# Mouse RAW 264.7 macrophage proteome: untreated, LPS-stimulated, and Jing Guan Fang extract before LPS

RAW 264.7 is a mouse macrophage cell line often used to model innate inflammation. Bacterial lipopolysaccharide (LPS) activates the TLR4 receptor, which switches on inflammatory and interferon-type gene programmes. Jing Guan Fang is a traditional Chinese multi-herb formula used for hyperinflammatory states in severe viral infections. Here, cells in serum-free medium were left untreated, stimulated with LPS for 24 h, or given an ethanol extract of the formula for 2 h before the same LPS stimulation, and whole-cell lysates were compared.

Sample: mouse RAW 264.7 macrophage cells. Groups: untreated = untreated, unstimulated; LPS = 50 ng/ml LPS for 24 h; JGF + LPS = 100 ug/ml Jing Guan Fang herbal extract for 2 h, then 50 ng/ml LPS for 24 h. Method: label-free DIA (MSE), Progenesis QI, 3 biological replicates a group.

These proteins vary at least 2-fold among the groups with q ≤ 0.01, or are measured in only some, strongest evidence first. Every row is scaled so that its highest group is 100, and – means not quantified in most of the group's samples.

Myristoylated alanine-rich C-kinase substrate (Marcks) [untreated = <1, LPS = 100, JGF + LPS = 37]
Importin subunit alpha-1 (Kpna2) [untreated = 100, LPS = 3, JGF + LPS = 6]
Sequestosome-1 (Sqstm1) [untreated = 12, LPS = 50, JGF + LPS = 100]
Prostaglandin G/H synthase 2 (Ptgs2) [untreated = 15, LPS = 79, JGF + LPS = 100]
DNA ligase 4 (Lig4) [untreated = 12, LPS = 100, JGF + LPS = 100]
Cis-aconitate decarboxylase (Acod1) [untreated = 20, LPS = 100, JGF + LPS = 90]
Interferon-stimulated gene 20 kDa protein (Isg20) [untreated = 13, LPS = 100, JGF + LPS = 55]
MARCKS-related protein (Marcksl1) [untreated = 20, LPS = 100, JGF + LPS = 97]
Heme oxygenase 1 (Hmox1) [untreated = 22, LPS = 27, JGF + LPS = 100]
Interleukin-1 receptor antagonist protein (Il1rn) [untreated = 27, LPS = 100, JGF + LPS = 76]
Tau-tubulin kinase 1 (Ttbk1) [untreated = 100, LPS = 25, JGF + LPS = 37]
Guanylate-binding protein 3 (Gbp3) [untreated = 26, LPS = 100, JGF + LPS = 60]
Interferon-induced helicase C domain-containing protein 1 (Ifih1) [untreated = 27, LPS = 100, JGF + LPS = 81]
NACHT domain- and WD repeat-containing protein 1 (Nwd1) [untreated = 26, LPS = 44, JGF + LPS = 100]
Phosphatidylinositol 4,5-bisphosphate 3-kinase catalytic subunit beta isoform (Pik3cb) [untreated = 42, LPS = 100, JGF + LPS = 87]
Retrovirus-related Env polyprotein from Fv-4 locus (Fv4) [untreated = 100, LPS = 32, JGF + LPS = 36]
Nitric oxide synthase, inducible (Nos2) [untreated = 33, LPS = 100, JGF + LPS = 44]
Zinc finger protein 277 (Znf277) [untreated = 19, LPS = 100, JGF + LPS = 91]
Structural maintenance of chromosomes protein 6 (Smc6) [untreated = 100, LPS = 37, JGF + LPS = 37]
Procathepsin L (Ctsl) [untreated = 27, LPS = 71, JGF + LPS = 100]
Heterogeneous nuclear ribonucleoprotein U-like protein 1 (Hnrnpul1) [untreated = 30, LPS = 62, JGF + LPS = 100]
Rho GTPase-activating protein 23 (Arhgap23) [untreated = 100, LPS = 22, JGF + LPS = 33]
Cohesin subunit SA-2 (Stag2) [untreated = 100, LPS = 27, JGF + LPS = 66]
Pleckstrin (Plek) [untreated = 26, LPS = 85, JGF + LPS = 100]
Peroxiredoxin-4 (Prdx4) [untreated = 45, LPS = 61, JGF + LPS = 100]
Interferon-induced protein 44 (Ifi44) [untreated = 47, LPS = 100, JGF + LPS = 83]
Interferon-activable protein 204 (Ifi204/Pyhin1) [untreated = 42, LPS = 100, JGF + LPS = 92]
Guanylate-binding protein 1 (Gbp1) [untreated = 32, LPS = 100, JGF + LPS = 95]
Purine nucleoside phosphorylase (Pnp) [untreated = 49, LPS = 100, JGF + LPS = 78]
Mitogen-activated protein kinase kinase kinase kinase 4 (Map4k4) [untreated = 43, LPS = 86, JGF + LPS = 100]
UMP-CMP kinase 2, mitochondrial (Cmpk2/Ccr8) [untreated = 47, LPS = 100, JGF + LPS = 93]
Flavin reductase (NADPH) (Blvrb) [untreated = 44, LPS = 62, JGF + LPS = 100]
Protein FAM177A1 (Fam177a1) [untreated = 37, LPS = 100, JGF + LPS = 97]
Rab3 GTPase-activating protein non-catalytic subunit (Rab3gap2) [untreated = 37, LPS = 100, JGF + LPS = 74]
Tumor protein D53 (Tpd52l1) [untreated = 100, LPS = 41, JGF + LPS = 56]
Ras-related protein Rab-4A (Rab4a/Rab4b) [untreated = 100, LPS = 47, JGF + LPS = 53]
Ninein (Nin) [untreated = 47, LPS = 100, JGF + LPS = 93]

The proteins peaking with LPS alone are classic macrophage activation products: Nos2, Acod1 (itaconate synthesis), Il1rn, and interferon-stimulated proteins such as Gbp1, Gbp3, Ifih1, Isg20 and Ifi44. Most of these stay high with the extract, but Nos2 and Marcks are clearly lower. Heme oxygenase 1 and Sqstm1, both targets of the Nrf2 oxidative-stress pathway, peak when the extract is present, which fits its flavonoid and phenolic content. Marcks is very low in unstimulated cells, so its relative swing looks exaggerated.